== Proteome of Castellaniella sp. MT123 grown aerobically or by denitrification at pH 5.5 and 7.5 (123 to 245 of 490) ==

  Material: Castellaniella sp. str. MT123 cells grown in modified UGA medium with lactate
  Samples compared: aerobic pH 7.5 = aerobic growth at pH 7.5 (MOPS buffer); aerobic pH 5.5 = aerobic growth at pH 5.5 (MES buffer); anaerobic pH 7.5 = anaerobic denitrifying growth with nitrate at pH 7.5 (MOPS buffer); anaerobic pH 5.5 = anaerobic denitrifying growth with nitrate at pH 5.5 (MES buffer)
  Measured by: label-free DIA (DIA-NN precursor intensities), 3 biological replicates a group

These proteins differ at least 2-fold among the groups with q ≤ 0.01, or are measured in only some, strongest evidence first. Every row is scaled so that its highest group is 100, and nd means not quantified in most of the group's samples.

GFF986 (Uronate dehydrogenase): aerobic pH 7.5 = 100, aerobic pH 5.5 = 41, anaerobic pH 7.5 = 17, anaerobic pH 5.5 = 10; GFF527 (Leucine-, isoleucine-, valine-, threonine-, and alanine-binding protein): aerobic pH 7.5 = 9, aerobic pH 5.5 = 100, anaerobic pH 7.5 = nd, anaerobic pH 5.5 = 50; GFF2491 (Cytochrome c oxidase subunit 2): aerobic pH 7.5 = 100, aerobic pH 5.5 = 9, anaerobic pH 7.5 = nd, anaerobic pH 5.5 = nd; GFF1972 (sn-glycerol-3-phosphate-binding periplasmic protein UgpB): aerobic pH 7.5 = 100, aerobic pH 5.5 = 20, anaerobic pH 7.5 = 42, anaerobic pH 5.5 = 17; GFF535 (2-epi-5-epi-valiolone synthase): aerobic pH 7.5 = 10, aerobic pH 5.5 = 9, anaerobic pH 7.5 = 91, anaerobic pH 5.5 = 100; GFF2679 (C4-dicarboxylate-binding periplasmic protein DctP): aerobic pH 7.5 = 100, aerobic pH 5.5 = 34, anaerobic pH 7.5 = 46, anaerobic pH 5.5 = 15; GFF542 (Methylmalonate-semialdehyde dehydrogenase [acylating]): aerobic pH 7.5 = 100, aerobic pH 5.5 = 73, anaerobic pH 7.5 = 32, anaerobic pH 5.5 = 14; GFF2843 (4-sulfomuconolactone hydrolase): aerobic pH 7.5 = 85, aerobic pH 5.5 = 11, anaerobic pH 7.5 = 100, anaerobic pH 5.5 = 5; GFF2684 (Aldehyde dehydrogenase PuuC): aerobic pH 7.5 = 100, aerobic pH 5.5 = 11, anaerobic pH 7.5 = 32, anaerobic pH 5.5 = 2.
GFF609 (KHG/KDPG aldolase): aerobic pH 7.5 = 4, aerobic pH 5.5 = 100, anaerobic pH 7.5 = 8, anaerobic pH 5.5 = 4; GFF1592 (Acetoacetyl-CoA reductase): aerobic pH 7.5 = 100, aerobic pH 5.5 = 19, anaerobic pH 7.5 = 47, anaerobic pH 5.5 = 17; GFF1068 (Nitrate/nitrite transporter NarK): aerobic pH 7.5 = 35, aerobic pH 5.5 = 12, anaerobic pH 7.5 = 90, anaerobic pH 5.5 = 100; GFF1522 (Glutamate/aspartate import solute-binding protein): aerobic pH 7.5 = 23, aerobic pH 5.5 = 100, anaerobic pH 7.5 = 75, anaerobic pH 5.5 = 98; GFF2060 (hypothetical protein): aerobic pH 7.5 = 100, aerobic pH 5.5 = 10, anaerobic pH 7.5 = 57, anaerobic pH 5.5 = 83; GFF2847 (Acetolactate synthase large subunit): aerobic pH 7.5 = 63, aerobic pH 5.5 = 29, anaerobic pH 7.5 = 100, anaerobic pH 5.5 = 6; GFF2126 (4-carboxy-2-hydroxymuconate-6-semialdehyde dehydrogenase): aerobic pH 7.5 = 100, aerobic pH 5.5 = 25, anaerobic pH 7.5 = 50, anaerobic pH 5.5 = 7; GFF1852 (HTH-type transcriptional regulator IscR): aerobic pH 7.5 = nd, aerobic pH 5.5 = 8, anaerobic pH 7.5 = 63, anaerobic pH 5.5 = 100; GFF2551 (ATP-dependent RNA helicase RhlE): aerobic pH 7.5 = 20, aerobic pH 5.5 = 42, anaerobic pH 7.5 = 100, anaerobic pH 5.5 = 36.
GFF1111 (hypothetical protein): aerobic pH 7.5 = 50, aerobic pH 5.5 = 19, anaerobic pH 7.5 = 100, anaerobic pH 5.5 = 99; GFF2264 (L-methionine gamma-lyase): aerobic pH 7.5 = 100, aerobic pH 5.5 = 41, anaerobic pH 7.5 = 55, anaerobic pH 5.5 = 24; GFF1042 (24 kDa outer membrane protein): aerobic pH 7.5 = 1, aerobic pH 5.5 = 38, anaerobic pH 7.5 = nd, anaerobic pH 5.5 = 100; GFF1591 (Poly(3-hydroxyalkanoate) polymerase subunit PhaC): aerobic pH 7.5 = 100, aerobic pH 5.5 = 4, anaerobic pH 7.5 = 4, anaerobic pH 5.5 = 4; GFF396 (Leucine-, isoleucine-, valine-, threonine-, and alanine-binding protein): aerobic pH 7.5 = 100, aerobic pH 5.5 = nd, anaerobic pH 7.5 = 14, anaerobic pH 5.5 = 4; GFF1014 (hypothetical protein): aerobic pH 7.5 = 76, aerobic pH 5.5 = 20, anaerobic pH 7.5 = 100, anaerobic pH 5.5 = 68; GFF1113 (hypothetical protein): aerobic pH 7.5 = 38, aerobic pH 5.5 = 10, anaerobic pH 7.5 = 77, anaerobic pH 5.5 = 100; GFF2279 (Methyl-accepting chemotaxis protein III): aerobic pH 7.5 = 10, aerobic pH 5.5 = 73, anaerobic pH 7.5 = 68, anaerobic pH 5.5 = 100; GFF257 (Anaerobic regulatory protein): aerobic pH 7.5 = 61, aerobic pH 5.5 = 100, anaerobic pH 7.5 = 16, anaerobic pH 5.5 = 19.
GFF1045 (Methane monooxygenase component C): aerobic pH 7.5 = 100, aerobic pH 5.5 = 16, anaerobic pH 7.5 = 8, anaerobic pH 5.5 = 15; GFF1270 (CRISPR-associated nuclease/helicase Cas3 subtype I-F/YPEST): aerobic pH 7.5 = 48, aerobic pH 5.5 = 6, anaerobic pH 7.5 = 100, anaerobic pH 5.5 = 44; GFF1256 (Siroheme synthase): aerobic pH 7.5 = nd, aerobic pH 5.5 = 100, anaerobic pH 7.5 = 19, anaerobic pH 5.5 = 7; GFF2638 (Mercuric transport protein periplasmic component): aerobic pH 7.5 = 17, aerobic pH 5.5 = 18, anaerobic pH 7.5 = 100, anaerobic pH 5.5 = 81; GFF1635 (3-hydroxyisobutyrate dehydrogenase): aerobic pH 7.5 = 100, aerobic pH 5.5 = 8, anaerobic pH 7.5 = 27, anaerobic pH 5.5 = 5; GFF2736 (ATP-dependent RNA helicase RhlE): aerobic pH 7.5 = 19, aerobic pH 5.5 = 100, anaerobic pH 7.5 = 83, anaerobic pH 5.5 = 64; GFF2538 (Glutathione-binding protein GsiB): aerobic pH 7.5 = 100, aerobic pH 5.5 = 21, anaerobic pH 7.5 = 35, anaerobic pH 5.5 = 14; GFF199 (Biopolymer transport protein ExbB): aerobic pH 7.5 = nd, aerobic pH 5.5 = 17, anaerobic pH 7.5 = 87, anaerobic pH 5.5 = 100; GFF1584 (Solvent efflux pump outer membrane protein SrpC): aerobic pH 7.5 = 9, aerobic pH 5.5 = nd, anaerobic pH 7.5 = 100, anaerobic pH 5.5 = 92.
GFF537 (hypothetical protein): aerobic pH 7.5 = 9, aerobic pH 5.5 = 10, anaerobic pH 7.5 = 89, anaerobic pH 5.5 = 100; GFF1636 (Short-chain-enoyl-CoA hydratase): aerobic pH 7.5 = 100, aerobic pH 5.5 = 2, anaerobic pH 7.5 = 49, anaerobic pH 5.5 = nd; GFF1987 (3-hydroxylaminophenol mutase): aerobic pH 7.5 = 21, aerobic pH 5.5 = 100, anaerobic pH 7.5 = 19, anaerobic pH 5.5 = 43; GFF2217 (Alkyl hydroperoxide reductase subunit C): aerobic pH 7.5 = 81, aerobic pH 5.5 = 100, anaerobic pH 7.5 = 27, anaerobic pH 5.5 = 26; GFF1883 (Leu/Ile/Val-binding protein): aerobic pH 7.5 = 100, aerobic pH 5.5 = 21, anaerobic pH 7.5 = 36, anaerobic pH 5.5 = 20; GFF1130 (hypothetical protein): aerobic pH 7.5 = 100, aerobic pH 5.5 = 42, anaerobic pH 7.5 = 50, anaerobic pH 5.5 = 28; GFF1155 (Transcriptional activator protein CopR): aerobic pH 7.5 = 15, aerobic pH 5.5 = nd, anaerobic pH 7.5 = 100, anaerobic pH 5.5 = 79; GFF2131 (hypothetical protein): aerobic pH 7.5 = 100, aerobic pH 5.5 = 15, anaerobic pH 7.5 = 36, anaerobic pH 5.5 = 7; GFF1981 (Ferredoxin--NADP reductase): aerobic pH 7.5 = 33, aerobic pH 5.5 = 26, anaerobic pH 7.5 = 84, anaerobic pH 5.5 = 100.
GFF2864 (Putative aldehyde dehydrogenase AldA): aerobic pH 7.5 = 25, aerobic pH 5.5 = 16, anaerobic pH 7.5 = 100, anaerobic pH 5.5 = 15; GFF2288 (L-lactate dehydrogenase): aerobic pH 7.5 = 100, aerobic pH 5.5 = 42, anaerobic pH 7.5 = 43, anaerobic pH 5.5 = 26; GFF2683 (4-formylbenzenesulfonate dehydrogenase TsaC1/TsaC2): aerobic pH 7.5 = 100, aerobic pH 5.5 = nd, anaerobic pH 7.5 = 9, anaerobic pH 5.5 = 4; GFF2127 (Protocatechuate 4,5-dioxygenase beta chain): aerobic pH 7.5 = 100, aerobic pH 5.5 = 25, anaerobic pH 7.5 = 61, anaerobic pH 5.5 = 5; GFF1579 (Phosphate acetyltransferase): aerobic pH 7.5 = 30, aerobic pH 5.5 = 13, anaerobic pH 7.5 = 100, anaerobic pH 5.5 = 90; GFF2844 (Shikimate dehydrogenase (NADP(+))): aerobic pH 7.5 = 67, aerobic pH 5.5 = 32, anaerobic pH 7.5 = 100, anaerobic pH 5.5 = 24; GFF1348 (Acetyl-coenzyme A synthetase): aerobic pH 7.5 = 98, aerobic pH 5.5 = 100, anaerobic pH 7.5 = 29, anaerobic pH 5.5 = 18; GFF455 (Solute-binding protein): aerobic pH 7.5 = 100, aerobic pH 5.5 = 13, anaerobic pH 7.5 = 34, anaerobic pH 5.5 = nd; GFF1399 (2-hydroxy-3-oxopropionate reductase): aerobic pH 7.5 = 100, aerobic pH 5.5 = 75, anaerobic pH 7.5 = 7, anaerobic pH 5.5 = 48.
GFF1752 (Putative acetyltransferase): aerobic pH 7.5 = 100, aerobic pH 5.5 = 9, anaerobic pH 7.5 = 56, anaerobic pH 5.5 = 14; GFF1505 (hypothetical protein): aerobic pH 7.5 = 100, aerobic pH 5.5 = 43, anaerobic pH 7.5 = 57, anaerobic pH 5.5 = 6; GFF2709 (Hydroxyacylglutathione hydrolase): aerobic pH 7.5 = 100, aerobic pH 5.5 = 20, anaerobic pH 7.5 = 40, anaerobic pH 5.5 = 13; GFF947 (hypothetical protein): aerobic pH 7.5 = 38, aerobic pH 5.5 = nd, anaerobic pH 7.5 = 100, anaerobic pH 5.5 = 20; GFF1869 (hypothetical protein): aerobic pH 7.5 = 100, aerobic pH 5.5 = 100, anaerobic pH 7.5 = 24, anaerobic pH 5.5 = 26; GFF936 (hypothetical protein): aerobic pH 7.5 = 100, aerobic pH 5.5 = 14, anaerobic pH 7.5 = 99, anaerobic pH 5.5 = 33; GFF1967 (Lipopolysaccharide export system ATP-binding protein LptB): aerobic pH 7.5 = 100, aerobic pH 5.5 = 20, anaerobic pH 7.5 = 49, anaerobic pH 5.5 = 22; GFF2204 (Outer membrane protein P6): aerobic pH 7.5 = 45, aerobic pH 5.5 = 100, anaerobic pH 7.5 = 26, anaerobic pH 5.5 = 76; GFF2216 (Alkyl hydroperoxide reductase subunit F): aerobic pH 7.5 = 88, aerobic pH 5.5 = 100, anaerobic pH 7.5 = 28, anaerobic pH 5.5 = 32.
GFF2859 (Solute-binding protein): aerobic pH 7.5 = 100, aerobic pH 5.5 = 18, anaerobic pH 7.5 = 73, anaerobic pH 5.5 = 32; GFF937 (hypothetical protein): aerobic pH 7.5 = 8, aerobic pH 5.5 = 60, anaerobic pH 7.5 = 53, anaerobic pH 5.5 = 100; GFF1383 (DNA polymerase III subunit delta): aerobic pH 7.5 = 38, aerobic pH 5.5 = 11, anaerobic pH 7.5 = 79, anaerobic pH 5.5 = 100; GFF1025 (hypothetical protein): aerobic pH 7.5 = 57, aerobic pH 5.5 = 12, anaerobic pH 7.5 = 100, anaerobic pH 5.5 = 73; GFF752 (Solute-binding protein): aerobic pH 7.5 = 100, aerobic pH 5.5 = 15, anaerobic pH 7.5 = 17, anaerobic pH 5.5 = 18; GFF1411 (NAD(P)H-dependent FMN reductase): aerobic pH 7.5 = 16, aerobic pH 5.5 = 44, anaerobic pH 7.5 = 100, anaerobic pH 5.5 = 45; GFF1557 (Cell division protein ZapE): aerobic pH 7.5 = 19, aerobic pH 5.5 = 100, anaerobic pH 7.5 = 38, anaerobic pH 5.5 = 67; GFF584 (hypothetical protein): aerobic pH 7.5 = 100, aerobic pH 5.5 = nd, anaerobic pH 7.5 = 11, anaerobic pH 5.5 = nd; GFF935 (Ubiquinone/menaquinone biosynthesis C-methyltransferase UbiE): aerobic pH 7.5 = 21, aerobic pH 5.5 = 93, anaerobic pH 7.5 = 96, anaerobic pH 5.5 = 100.
GFF2231 (ATP-dependent zinc metalloprotease FtsH): aerobic pH 7.5 = 100, aerobic pH 5.5 = 28, anaerobic pH 7.5 = 55, anaerobic pH 5.5 = 11; GFF185 (Anaerobic regulatory protein): aerobic pH 7.5 = 100, aerobic pH 5.5 = 8, anaerobic pH 7.5 = 41, anaerobic pH 5.5 = 43; GFF2381 (Transcriptional activatory protein BadR): aerobic pH 7.5 = 10, aerobic pH 5.5 = 5, anaerobic pH 7.5 = 95, anaerobic pH 5.5 = 100; GFF790 (Glutamine transport ATP-binding protein GlnQ): aerobic pH 7.5 = 100, aerobic pH 5.5 = 15, anaerobic pH 7.5 = 27, anaerobic pH 5.5 = 18; GFF1598 (Alpha-ketoglutaric semialdehyde dehydrogenase): aerobic pH 7.5 = 100, aerobic pH 5.5 = 45, anaerobic pH 7.5 = 83, anaerobic pH 5.5 = 33; GFF1276 (CRISPR-associated endonuclease Cas6f/Csy4): aerobic pH 7.5 = 77, aerobic pH 5.5 = nd, anaerobic pH 7.5 = 100, anaerobic pH 5.5 = 20; GFF1067 (D-3-phosphoglycerate dehydrogenase): aerobic pH 7.5 = 35, aerobic pH 5.5 = 66, anaerobic pH 7.5 = 93, anaerobic pH 5.5 = 100; GFF2122 (Lipopolysaccharide export system ATP-binding protein LptB): aerobic pH 7.5 = 100, aerobic pH 5.5 = 7, anaerobic pH 7.5 = 40, anaerobic pH 5.5 = nd; GFF1469 (Multidrug resistance protein MdtN): aerobic pH 7.5 = 8, aerobic pH 5.5 = 14, anaerobic pH 7.5 = 81, anaerobic pH 5.5 = 100.
GFF2636 (Organic hydroperoxide resistance protein OhrA): aerobic pH 7.5 = 82, aerobic pH 5.5 = 100, anaerobic pH 7.5 = 34, anaerobic pH 5.5 = 18; GFF920 (Cytochrome bd-I ubiquinol oxidase subunit 1): aerobic pH 7.5 = 100, aerobic pH 5.5 = 16, anaerobic pH 7.5 = 20, anaerobic pH 5.5 = 24; GFF1023 (Undecaprenyl-phosphate mannosyltransferase): aerobic pH 7.5 = 24, aerobic pH 5.5 = 13, anaerobic pH 7.5 = 81, anaerobic pH 5.5 = 100; GFF1819 (Acyl-coenzyme A dehydrogenase): aerobic pH 7.5 = 100, aerobic pH 5.5 = 14, anaerobic pH 7.5 = 18, anaerobic pH 5.5 = nd; GFF2648 (L-cystine-binding protein FliY): aerobic pH 7.5 = 100, aerobic pH 5.5 = nd, anaerobic pH 7.5 = 6, anaerobic pH 5.5 = nd; LYZ (Lysozyme C): aerobic pH 7.5 = 93, aerobic pH 5.5 = 96, anaerobic pH 7.5 = 20, anaerobic pH 5.5 = 100; GFF1622 (Sulfide dehydrogenase [flavocytochrome c] flavoprotein chain): aerobic pH 7.5 = 33, aerobic pH 5.5 = 100, anaerobic pH 7.5 = 81, anaerobic pH 5.5 = 71; GFF1355 (hypothetical protein): aerobic pH 7.5 = 100, aerobic pH 5.5 = nd, anaerobic pH 7.5 = 10, anaerobic pH 5.5 = nd; GFF1470 (putative ABC transporter ATP-binding protein YbhF): aerobic pH 7.5 = 9, aerobic pH 5.5 = nd, anaerobic pH 7.5 = 53, anaerobic pH 5.5 = 100.
GFF736 (4-diphosphocytidyl-2-C-methyl-D-erythritol kinase): aerobic pH 7.5 = 100, aerobic pH 5.5 = 58, anaerobic pH 7.5 = 12, anaerobic pH 5.5 = 12; GFF1446 (D-beta-hydroxybutyrate dehydrogenase): aerobic pH 7.5 = 100, aerobic pH 5.5 = 37, anaerobic pH 7.5 = 53, anaerobic pH 5.5 = 33; GFF799 (3',5'-cyclic adenosine monophosphate phosphodiesterase CpdA): aerobic pH 7.5 = 100, aerobic pH 5.5 = 16, anaerobic pH 7.5 = nd, anaerobic pH 5.5 = 10; GFF2851 (Lipopolysaccharide export system ATP-binding protein LptB): aerobic pH 7.5 = 100, aerobic pH 5.5 = 8, anaerobic pH 7.5 = nd, anaerobic pH 5.5 = nd; GFF1818 (Sulfate/thiosulfate import ATP-binding protein CysA): aerobic pH 7.5 = 100, aerobic pH 5.5 = 11, anaerobic pH 7.5 = 74, anaerobic pH 5.5 = nd; GFF2950 (Amino-acid carrier protein AlsT): aerobic pH 7.5 = 47, aerobic pH 5.5 = 100, anaerobic pH 7.5 = 11, anaerobic pH 5.5 = nd; GFF2761 (Large-conductance mechanosensitive channel): aerobic pH 7.5 = 100, aerobic pH 5.5 = 36, anaerobic pH 7.5 = 24, anaerobic pH 5.5 = 21; GFF157 (HTH-type transcriptional regulator CdhR): aerobic pH 7.5 = 100, aerobic pH 5.5 = 22, anaerobic pH 7.5 = 31, anaerobic pH 5.5 = 12; GFF684 (C4-dicarboxylic acid transporter DauA): aerobic pH 7.5 = 25, aerobic pH 5.5 = 20, anaerobic pH 7.5 = 69, anaerobic pH 5.5 = 100.
GFF1982 (Iron uptake protein A1): aerobic pH 7.5 = 100, aerobic pH 5.5 = 41, anaerobic pH 7.5 = 73, anaerobic pH 5.5 = 24; GFF2566 (D-serine dehydratase): aerobic pH 7.5 = 100, aerobic pH 5.5 = 30, anaerobic pH 7.5 = 43, anaerobic pH 5.5 = 21; GFF859 (2-amino-3-ketobutyrate coenzyme A ligase): aerobic pH 7.5 = 100, aerobic pH 5.5 = 20, anaerobic pH 7.5 = 76, anaerobic pH 5.5 = 75; GFF2593 (hypothetical protein): aerobic pH 7.5 = 100, aerobic pH 5.5 = 25, anaerobic pH 7.5 = 99, anaerobic pH 5.5 = 83; GFF1966 (High-affinity branched-chain amino acid transport ATP-binding protein LivF): aerobic pH 7.5 = 100, aerobic pH 5.5 = 23, anaerobic pH 7.5 = 41, anaerobic pH 5.5 = 28; GFF554 (Periplasmic serine endoprotease DegP): aerobic pH 7.5 = 100, aerobic pH 5.5 = 30, anaerobic pH 7.5 = 64, anaerobic pH 5.5 = 39; GFF1968 (hypothetical protein): aerobic pH 7.5 = 100, aerobic pH 5.5 = 27, anaerobic pH 7.5 = 32, anaerobic pH 5.5 = 14; GFF2138 (Toluene-4-sulfonate monooxygenase system iron-sulfur subunit TsaM1): aerobic pH 7.5 = 100, aerobic pH 5.5 = 16, anaerobic pH 7.5 = nd, anaerobic pH 5.5 = nd; GFF1269 (CRISPR-associated endonuclease Cas1): aerobic pH 7.5 = 86, aerobic pH 5.5 = nd, anaerobic pH 7.5 = 100, anaerobic pH 5.5 = 16.
GFF2852 (High-affinity branched-chain amino acid transport ATP-binding protein LivF): aerobic pH 7.5 = 100, aerobic pH 5.5 = nd, anaerobic pH 7.5 = 10, anaerobic pH 5.5 = nd; GFF2965 (ATP-dependent RNA helicase DbpA): aerobic pH 7.5 = 100, aerobic pH 5.5 = 26, anaerobic pH 7.5 = 91, anaerobic pH 5.5 = 59; GFF715 (Methyl-accepting chemotaxis protein III): aerobic pH 7.5 = 28, aerobic pH 5.5 = 76, anaerobic pH 7.5 = 43, anaerobic pH 5.5 = 100; GFF1895 (Cold shock-like protein CspD): aerobic pH 7.5 = 100, aerobic pH 5.5 = 23, anaerobic pH 7.5 = 47, anaerobic pH 5.5 = 14; GFF1786 (Nitrogen regulatory protein P-II 2): aerobic pH 7.5 = nd, aerobic pH 5.5 = 100, anaerobic pH 7.5 = nd, anaerobic pH 5.5 = 12; GFF2594 (Aconitate hydratase A): aerobic pH 7.5 = 100, aerobic pH 5.5 = 40, anaerobic pH 7.5 = 65, anaerobic pH 5.5 = 35; GFF2470 (Cyanophycin synthetase): aerobic pH 7.5 = 57, aerobic pH 5.5 = 100, anaerobic pH 7.5 = 32, anaerobic pH 5.5 = 79; GFF1389 (Glycine betaine/proline betaine-binding periplasmic protein): aerobic pH 7.5 = 44, aerobic pH 5.5 = 24, anaerobic pH 7.5 = 100, anaerobic pH 5.5 = 26; GFF1669 (Pyruvate dehydrogenase E1 component): aerobic pH 7.5 = 36, aerobic pH 5.5 = 100, anaerobic pH 7.5 = 52, anaerobic pH 5.5 = 63.
GFF613 (Glutamine transport ATP-binding protein GlnQ): aerobic pH 7.5 = 100, aerobic pH 5.5 = nd, anaerobic pH 7.5 = 51, anaerobic pH 5.5 = 14; GFF1539 (Aconitate hydratase B): aerobic pH 7.5 = 41, aerobic pH 5.5 = 99, anaerobic pH 7.5 = 79, anaerobic pH 5.5 = 100; GFF2351 (Alpha-keto acid-binding periplasmic protein TakP): aerobic pH 7.5 = 100, aerobic pH 5.5 = 42, anaerobic pH 7.5 = 66, anaerobic pH 5.5 = 37; GFF1410 (Putative quercetin 2,3-dioxygenase): aerobic pH 7.5 = 15, aerobic pH 5.5 = 12, anaerobic pH 7.5 = 100, anaerobic pH 5.5 = 20; GFF339 (Chromate reductase): aerobic pH 7.5 = 100, aerobic pH 5.5 = 23, anaerobic pH 7.5 = 46, anaerobic pH 5.5 = 21; GFF233 (High-affinity branched-chain amino acid transport ATP-binding protein LivF): aerobic pH 7.5 = 100, aerobic pH 5.5 = 23, anaerobic pH 7.5 = 21, anaerobic pH 5.5 = 18.